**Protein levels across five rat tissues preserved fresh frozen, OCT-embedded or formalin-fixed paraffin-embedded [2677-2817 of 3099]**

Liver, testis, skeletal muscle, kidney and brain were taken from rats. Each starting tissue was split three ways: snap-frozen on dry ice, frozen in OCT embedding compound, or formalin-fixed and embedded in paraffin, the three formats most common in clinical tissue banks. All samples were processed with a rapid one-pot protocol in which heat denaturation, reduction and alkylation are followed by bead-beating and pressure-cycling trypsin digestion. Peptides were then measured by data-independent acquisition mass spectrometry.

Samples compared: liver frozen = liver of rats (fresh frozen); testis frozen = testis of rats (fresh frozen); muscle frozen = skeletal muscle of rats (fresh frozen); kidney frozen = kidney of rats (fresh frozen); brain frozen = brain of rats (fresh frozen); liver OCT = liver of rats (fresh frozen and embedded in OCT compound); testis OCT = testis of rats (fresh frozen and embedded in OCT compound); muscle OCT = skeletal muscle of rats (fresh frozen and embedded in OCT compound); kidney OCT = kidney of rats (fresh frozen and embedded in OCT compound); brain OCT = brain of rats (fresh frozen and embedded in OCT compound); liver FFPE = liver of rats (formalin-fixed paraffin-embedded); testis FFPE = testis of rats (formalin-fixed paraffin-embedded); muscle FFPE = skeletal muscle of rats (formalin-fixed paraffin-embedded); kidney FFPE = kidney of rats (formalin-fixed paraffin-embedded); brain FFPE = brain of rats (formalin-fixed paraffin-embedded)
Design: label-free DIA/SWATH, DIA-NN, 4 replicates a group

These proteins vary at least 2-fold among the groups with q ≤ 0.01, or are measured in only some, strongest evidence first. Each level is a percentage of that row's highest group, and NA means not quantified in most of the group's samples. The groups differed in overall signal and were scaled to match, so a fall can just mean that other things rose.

gene,protein,liver frozen,testis frozen,muscle frozen,kidney frozen,brain frozen,liver OCT,testis OCT,muscle OCT,kidney OCT,brain OCT,liver FFPE,testis FFPE,muscle FFPE,kidney FFPE,brain FFPE
Slc6a19,Sodium-dependent neutral amino acid transporter B(0)AT1,NA,NA,NA,100,NA,NA,NA,NA,83,NA,NA,NA,NA,37,NA
Hsd17b2,Estradiol 17-beta-dehydrogenase 2,89,NA,NA,NA,NA,100,NA,NA,NA,NA,60,NA,NA,NA,NA
Yipf4,Protein YIPF4,51,90,NA,77,37,58,100,NA,68,NA,40,41,NA,NA,NA
Q4KLZ4,Uncharacterized protein C12orf60 homolog,NA,100,NA,NA,NA,NA,70,NA,NA,NA,NA,40,NA,NA,NA
Pip5k1a,Phosphatidylinositol 4-phosphate 5-kinase type-1 alpha,NA,25,NA,NA,75,NA,NA,NA,NA,100,NA,NA,NA,NA,81
Brox,BRO1 domain-containing protein BROX,NA,80,NA,56,79,28,100,NA,52,55,NA,52,NA,47,33
Wdr44,WD repeat-containing protein 44,24,33,NA,23,97,NA,48,NA,NA,100,NA,NA,NA,NA,93
Golph3,Golgi phosphoprotein 3,70,45,NA,53,26,65,48,NA,62,NA,71,79,NA,100,60
Esyt1,Extended synaptotagmin-1,46,75,42,44,70,63,88,61,45,33,63,100,60,56,60
Bloc1s1,Biogenesis of lysosome-related organelles complex 1 subunit 1,23,89,NA,78,43,40,100,NA,71,NA,58,87,NA,NA,62
Wasf1,Actin-binding protein WASF1,NA,NA,NA,17,52,NA,NA,NA,NA,100,NA,NA,NA,NA,46
Top1mt/Top1,"DNA topoisomerase I, mitochondrial",40,99,NA,18,NA,31,61,NA,33,NA,NA,100,NA,NA,NA
Cyth3,Cytohesin-3,NA,NA,NA,NA,24,NA,NA,NA,NA,42,NA,50,NA,NA,100
Slc12a1,Solute carrier family 12 member 1,NA,NA,NA,61,100,NA,NA,NA,92,30,NA,NA,NA,63,NA
Slc6a13,Sodium- and chloride-dependent GABA transporter 2,100,NA,NA,33,NA,60,NA,NA,56,NA,36,NA,NA,NA,NA
Creld1,Protein disulfide isomerase Creld1,63,32,NA,NA,81,68,35,100,67,68,NA,NA,NA,NA,NA
Hal,Histidine ammonia-lyase,100,15,NA,NA,NA,49,NA,NA,NA,NA,51,19,NA,NA,NA
Edf1,Endothelial differentiation-related factor 1,78,52,100,50,33,55,46,79,36,36,52,38,NA,46,42
Eif3b,Eukaryotic translation initiation factor 3 subunit B,68,90,36,49,37,62,89,49,48,42,69,100,58,45,36
Ggact,Gamma-glutamylaminecyclotransferase,58,91,NA,62,34,61,68,NA,81,NA,93,62,NA,100,64
Hsp90ab1,Heat shock protein HSP 90-beta,100,56,86,70,73,68,50,57,55,71,53,42,42,46,49
Hcn2,Potassium/sodium hyperpolarization-activated cyclic nucleotide-gated channel 2,NA,NA,NA,NA,100,NA,NA,NA,NA,36,NA,NA,NA,NA,59
Jpt2,Jupiter microtubule associated homolog 2,69,100,NA,17,20,52,79,NA,34,NA,76,53,NA,NA,76
Thrsp,Thyroid hormone-inducible hepatic protein,100,NA,NA,NA,NA,41,NA,NA,NA,NA,74,NA,NA,NA,NA
Lrrc4b,Leucine-rich repeat-containing protein 4B,NA,NA,NA,NA,30,NA,NA,NA,NA,43,NA,NA,NA,NA,100
Ier3ip1,Immediate early response 3-interacting protein 1,66,66,NA,53,85,100,100,NA,NA,57,36,NA,NA,NA,NA
Shfl,Shiftless antiviral inhibitor of ribosomal frameshifting protein homolog,60,NA,NA,NA,39,35,NA,NA,NA,36,100,NA,NA,NA,70
Pip4k2b,Phosphatidylinositol 5-phosphate 4-kinase type-2 beta,NA,NA,NA,NA,77,NA,15,32,NA,100,NA,NA,NA,NA,68
Vgf,Neurosecretory protein VGF,NA,49,NA,18,89,NA,52,NA,NA,66,NA,100,NA,NA,80
Rpa2,Replication protein A 32 kDa subunit,25,81,NA,NA,NA,59,74,NA,NA,NA,NA,100,NA,NA,NA
Slc25a46,Mitochondrial outer membrane protein SLC25A46,NA,NA,42,24,100,NA,NA,NA,20,84,NA,NA,NA,NA,48
Coro7,Coronin-7,48,85,NA,85,66,49,76,NA,85,66,58,99,NA,100,97
Negr1,Neuronal growth regulator 1,NA,NA,NA,NA,51,NA,NA,NA,NA,100,NA,NA,NA,NA,49
Serpine2,Glia-derived nexin,NA,NA,NA,20,100,NA,NA,NA,NA,64,NA,NA,NA,NA,48
Rhot2,Mitochondrial Rho GTPase 2,50,66,82,100,89,50,33,NA,77,86,82,NA,NA,81,77
Eif4h,Eukaryotic translation initiation factor 4H,59,90,50,46,97,56,88,NA,56,100,44,78,NA,46,86
Rbm44,RNA-binding protein 44,100,38,NA,NA,NA,46,28,NA,NA,NA,NA,23,NA,NA,NA
Trappc2l,Trafficking protein particle complex subunit 2-like protein,NA,76,NA,59,80,23,60,NA,32,100,NA,58,NA,NA,72
Ptgis,Prostacyclin synthase,NA,40,NA,NA,NA,NA,54,NA,NA,NA,NA,100,NA,NA,NA
Ngfg,Kallikrein-1,NA,NA,NA,100,NA,NA,NA,NA,47,NA,NA,NA,NA,26,NA
Habp4,Intracellular hyaluronan-binding protein 4,37,74,NA,35,75,32,81,NA,36,61,NA,100,NA,45,59
S100a9,Protein S100-A9,100,NA,NA,27,57,52,NA,NA,23,NA,NA,NA,NA,NA,NA
Slc22a6,Solute carrier family 22 member 6,NA,NA,NA,100,NA,NA,NA,NA,76,NA,NA,NA,NA,34,NA
Eid3,EP300-interacting inhibitor of differentiation 3,33,NA,NA,47,NA,NA,NA,100,41,NA,NA,43,NA,NA,NA
Crnkl1,Crooked neck-like protein 1,NA,36,NA,NA,NA,NA,19,NA,NA,NA,45,100,NA,NA,NA
Mroh7,Maestro heat-like repeat-containing protein family member 7,NA,95,NA,NA,30,NA,82,NA,NA,NA,NA,100,NA,NA,NA
Sycp3,Synaptonemal complex protein 3,NA,100,NA,NA,47,NA,94,NA,NA,NA,NA,NA,NA,NA,NA
Pex19,Peroxisomal biogenesis factor 19,100,78,68,46,76,81,78,NA,46,77,41,58,NA,NA,47
Asah2,Neutral ceramidase,NA,NA,NA,25,35,NA,NA,NA,39,NA,NA,NA,NA,67,100
Stx6,Syntaxin-6,NA,NA,NA,21,72,NA,NA,NA,22,88,NA,NA,NA,39,100
Mapk9,Mitogen-activated protein kinase 9,96,55,37,54,100,80,44,55,49,66,63,42,NA,NA,73
Dhrs7b,Dehydrogenase/reductase SDR family member 7B,38,51,NA,44,66,57,50,NA,54,72,82,100,NA,83,90
Smn1,Survival motor neuron protein,28,100,NA,NA,NA,NA,NA,NA,NA,NA,NA,NA,NA,NA,NA
Allc,Probable inactive allantoicase,35,73,NA,42,NA,NA,82,NA,51,42,NA,100,NA,NA,NA
Pold2,DNA polymerase delta subunit 2,NA,27,NA,47,99,NA,47,NA,NA,NA,NA,62,NA,NA,100
Kcnd2,A-type voltage-gated potassium channel KCND2,NA,NA,NA,NA,33,NA,NA,NA,NA,33,NA,NA,NA,NA,100
Hapln1,Hyaluronan and proteoglycan link protein 1,NA,NA,NA,NA,36,21,NA,NA,NA,100,NA,NA,NA,NA,48
Yap1,Transcriptional coactivator YAP1,80,78,NA,52,NA,67,70,NA,100,NA,43,47,NA,NA,NA
Copb2,Coatomer subunit beta',100,65,35,57,31,76,59,NA,58,34,77,78,43,81,56
Cpt1c,Palmitoyl thioesterase CPT1C,NA,NA,NA,NA,76,NA,28,NA,26,100,NA,NA,NA,NA,NA
Snu13,NHP2-like protein 1,64,100,47,54,35,64,89,NA,59,39,27,65,NA,39,32
Slc5a2,Sodium/glucose cotransporter 2,NA,NA,NA,100,NA,NA,NA,NA,95,NA,NA,NA,NA,44,NA
Ctbp2,C-terminal-binding protein 2,NA,64,NA,44,42,NA,70,NA,39,34,NA,100,NA,86,74
Dlgap1,Disks large-associated protein 1,NA,NA,NA,NA,25,NA,NA,NA,NA,100,NA,NA,NA,NA,42
Pecam1,Platelet endothelial cell adhesion molecule,NA,NA,NA,75,NA,24,NA,100,86,NA,NA,NA,NA,69,NA
Rbms1,"RNA-binding motif, single-stranded-interacting protein 1",27,100,NA,31,NA,NA,57,NA,45,NA,NA,NA,NA,NA,NA
Ccdc43,Coiled-coil domain-containing protein 43,41,39,NA,25,40,37,33,92,59,51,44,42,NA,38,100
Ptpn1,Tyrosine-protein phosphatase non-receptor type 1,49,78,NA,29,40,NA,61,NA,50,46,38,100,NA,NA,82
Neu1,Sialidase-1,NA,41,NA,100,NA,NA,NA,NA,78,NA,NA,NA,NA,80,NA
Spata18,Mitochondria-eating protein,NA,100,NA,NA,NA,NA,93,NA,NA,NA,NA,54,NA,NA,NA
Itpka,Inositol-trisphosphate 3-kinase A,NA,NA,NA,NA,32,NA,NA,NA,NA,100,NA,NA,NA,NA,58
Hmgn2,Non-histone chromosomal protein HMG-17,57,100,35,96,72,30,71,38,57,46,52,55,NA,76,72
Gimap4,GTPase IMAP family member 4,29,NA,NA,55,NA,NA,NA,NA,100,NA,31,NA,NA,NA,NA
Usp4,Ubiquitin carboxyl-terminal hydrolase 4,55,80,NA,39,79,38,74,NA,NA,84,NA,100,NA,NA,NA
Tfb1m,"Dimethyladenosine transferase 1, mitochondrial",NA,23,NA,NA,NA,100,NA,NA,NA,NA,NA,NA,NA,NA,NA
Dnajc12,DnaJ homolog subfamily C member 12,100,NA,NA,54,NA,38,NA,NA,37,NA,NA,NA,NA,NA,NA
Sgtb,Small glutamine-rich tetratricopeptide repeat-containing protein beta,NA,NA,NA,NA,74,NA,NA,NA,NA,100,NA,NA,NA,NA,36
Msh2,DNA mismatch repair protein Msh2,NA,34,NA,NA,NA,NA,33,NA,29,NA,24,70,NA,NA,100
Epha7,Ephrin type-A receptor 7,NA,NA,NA,33,63,NA,48,NA,NA,100,NA,NA,NA,NA,NA
Nup35,Nucleoporin NUP35,68,93,NA,43,28,40,64,NA,50,55,42,66,NA,43,100
Clp1,Polyribonucleotide 5'-hydroxyl-kinase Clp1,NA,39,NA,NA,NA,NA,46,NA,NA,NA,NA,100,NA,NA,NA
Nrn1,Neuritin,NA,NA,NA,NA,38,NA,NA,NA,NA,100,NA,NA,NA,NA,NA
Pick1,PRKCA-binding protein,NA,27,NA,NA,63,NA,31,NA,NA,100,NA,61,NA,NA,30
Prrt2,Proline-rich transmembrane protein 2,66,NA,NA,NA,34,NA,NA,NA,NA,30,NA,100,NA,48,47
Camsap2,Calmodulin-regulated spectrin-associated protein 2,NA,28,NA,NA,55,NA,NA,NA,42,74,NA,NA,NA,100,41
F10,Coagulation factor X,100,NA,NA,52,NA,77,40,NA,59,NA,41,NA,NA,NA,NA
Fam98a,Protein FAM98A,51,70,NA,46,50,45,72,NA,27,44,57,59,NA,NA,100
Arglu1,Arginine and glutamate-rich protein 1,39,75,NA,51,43,41,100,NA,42,52,37,43,NA,NA,NA
Klhl36,Kelch-like protein 36,NA,41,NA,NA,NA,NA,46,NA,NA,NA,NA,100,NA,NA,NA
Slco1a1,Solute carrier organic anion transporter family member 1A1,94,NA,NA,32,NA,74,NA,NA,49,NA,81,NA,NA,100,NA
Vipas39,Spermatogenesis-defective protein 39 homolog,30,64,NA,43,91,NA,61,NA,38,97,NA,84,NA,NA,100
Mgp,Matrix Gla protein,NA,NA,NA,100,NA,NA,29,NA,99,NA,NA,NA,NA,31,NA
Phaf1,Phagosome assembly factor 1,23,NA,NA,NA,68,NA,NA,NA,NA,100,NA,NA,NA,NA,80
Ip6k1,Inositol hexakisphosphate kinase 1,NA,NA,NA,NA,20,NA,62,NA,NA,NA,NA,100,NA,NA,NA
F12,Coagulation factor XII,100,73,NA,31,NA,71,93,NA,58,NA,69,60,NA,NA,NA
Eml2,Echinoderm microtubule-associated protein-like 2,35,43,45,46,82,30,39,33,43,43,53,63,75,79,100
Cby2,Protein chibby homolog 2,NA,95,NA,NA,NA,NA,100,NA,NA,NA,NA,60,NA,NA,27
Ipo13,Importin-13,NA,54,NA,NA,NA,NA,64,NA,NA,40,NA,100,NA,NA,NA
Dnah5,Dynein axonemal heavy chain 5,NA,29,NA,36,84,NA,36,NA,38,100,NA,30,NA,NA,60
Abhd6,Monoacylglycerol lipase ABHD6,46,100,NA,48,53,68,100,NA,31,84,NA,68,NA,NA,NA
Eif3g,Eukaryotic translation initiation factor 3 subunit G,73,92,50,52,31,58,100,35,49,35,73,83,46,42,41
Clic6,Chloride intracellular channel protein 6,NA,89,NA,94,NA,35,57,NA,NA,NA,NA,100,NA,NA,51
Dhps,Deoxyhypusine synthase,NA,100,100,NA,45,NA,74,NA,NA,NA,NA,89,NA,NA,43
Smndc1,Survival of motor neuron-related-splicing factor 30,NA,100,NA,47,NA,26,81,NA,NA,NA,NA,NA,NA,NA,NA
Ints11,Integrator complex subunit 11,NA,36,NA,NA,NA,NA,29,NA,NA,NA,28,100,NA,NA,NA
Rwdd4,RWD domain-containing protein 4,46,34,NA,24,31,NA,48,44,46,38,59,100,NA,NA,69
Syt2,Synaptotagmin-2,NA,NA,NA,NA,100,NA,NA,NA,NA,26,NA,NA,NA,NA,61
Cyp4a12,Cytochrome P450 4A12,NA,NA,NA,54,NA,NA,NA,NA,60,100,NA,NA,NA,54,NA
Syncrip,Heterogeneous nuclear ribonucleoprotein Q,67,59,48,51,54,52,58,54,47,72,96,70,100,55,72
Sod3,Extracellular superoxide dismutase [Cu-Zn],NA,38,NA,58,NA,NA,50,NA,44,NA,NA,NA,NA,100,NA
Slc25a30,Kidney mitochondrial carrier protein 1,NA,89,NA,40,NA,NA,100,NA,49,NA,NA,81,NA,49,NA
Ppm1f,Protein phosphatase 1F,41,48,36,37,100,36,46,64,37,92,47,NA,NA,NA,80
Gpr37,Prosaposin receptor GPR37,NA,NA,NA,NA,38,NA,NA,NA,NA,27,NA,NA,NA,NA,100
Tomm40,Mitochondrial import receptor subunit TOM40 homolog,50,54,69,69,90,63,51,64,89,100,51,45,NA,82,73
Dgkg,Diacylglycerol kinase gamma,NA,NA,NA,NA,31,NA,NA,NA,NA,100,NA,NA,NA,NA,NA
Atl1,Atlastin-1,NA,30,NA,NA,68,34,28,NA,NA,100,NA,25,NA,NA,39
Ptgfrn,Prostaglandin F2 receptor negative regulator,43,26,NA,25,44,36,NA,NA,NA,100,70,32,NA,64,64
Rsrc1,Serine/Arginine-related protein 53,NA,100,NA,NA,NA,24,95,NA,NA,NA,NA,NA,NA,NA,NA
Thoc5,THO complex subunit 5 homolog,27,41,NA,28,NA,NA,54,NA,NA,NA,NA,63,NA,NA,100
Maip1,"m-AAA protease-interacting protein 1, mitochondrial",87,41,52,90,42,100,42,NA,75,61,53,NA,NA,50,NA
Prkcb,Protein kinase C beta type,NA,NA,NA,NA,72,NA,NA,NA,NA,100,NA,NA,NA,NA,23
Ca5a,"Carbonic anhydrase 5A, mitochondrial",41,NA,NA,NA,NA,77,NA,NA,NA,NA,100,NA,NA,NA,NA
Eif3h,Eukaryotic translation initiation factor 3 subunit H,98,100,53,61,49,74,87,37,58,47,47,65,NA,47,52
Abhd1,Protein ABHD1,38,24,NA,100,98,92,NA,NA,42,86,99,NA,NA,35,NA
Lyn,Tyrosine-protein kinase Lyn,100,37,NA,62,56,89,NA,NA,65,41,93,NA,NA,58,77
Golga2,Golgin subfamily A member 2,45,67,NA,50,39,38,56,NA,36,50,54,100,NA,64,55
Rnf181,E3 ubiquitin-protein ligase RNF181,NA,28,NA,86,NA,38,59,NA,100,NA,61,42,NA,NA,NA
Ubtd1,Ubiquitin domain-containing protein 1,NA,67,NA,NA,NA,NA,100,NA,NA,NA,NA,37,NA,NA,NA
Slc32a1,Vesicular inhibitory amino acid transporter,NA,NA,NA,NA,100,NA,NA,NA,NA,52,NA,NA,NA,NA,58
Nxpe4,NXPE family member 4,93,NA,NA,47,NA,87,NA,NA,NA,NA,100,NA,NA,NA,NA
Golga4,Golgin subfamily A member 4,45,61,NA,48,78,58,68,NA,28,72,69,100,NA,NA,59
Pip4p1,"Type 1 phosphatidylinositol 4,5-bisphosphate 4-phosphatase",27,100,NA,27,64,NA,70,NA,36,35,NA,79,NA,NA,46
Slc13a3,Na(+)/dicarboxylate cotransporter 3,NA,NA,NA,100,NA,NA,NA,NA,93,NA,NA,NA,NA,35,NA
Ube2z,Ubiquitin-conjugating enzyme E2 Z,56,89,NA,54,85,69,72,NA,51,86,90,82,NA,45,100
Hpca,Neuron-specific calcium-binding protein hippocalcin,NA,NA,NA,NA,42,NA,NA,NA,NA,100,NA,NA,NA,NA,16
Rph3a,Rabphilin-3A,14,16,NA,NA,100,NA,NA,NA,NA,89,34,72,NA,54,59
Cmtr1,Cap-specific mRNA (nucleoside-2'-O-)-methyltransferase 1,NA,45,NA,NA,NA,100,34,NA,NA,NA,NA,61,NA,NA,NA
Nlrx1,NLR family member X1,57,NA,59,95,47,93,NA,NA,100,71,95,NA,NA,99,70
Gnpat,Dihydroxyacetone phosphate acyltransferase,NA,79,NA,39,NA,NA,64,NA,NA,NA,NA,100,NA,NA,69
Prrt1,Proline-rich transmembrane protein 1,NA,NA,NA,NA,39,NA,NA,NA,NA,100,NA,NA,NA,NA,51
Plcb3,"1-phosphatidylinositol 4,5-bisphosphate phosphodiesterase beta-3",NA,27,NA,45,41,30,36,NA,47,31,81,50,100,78,82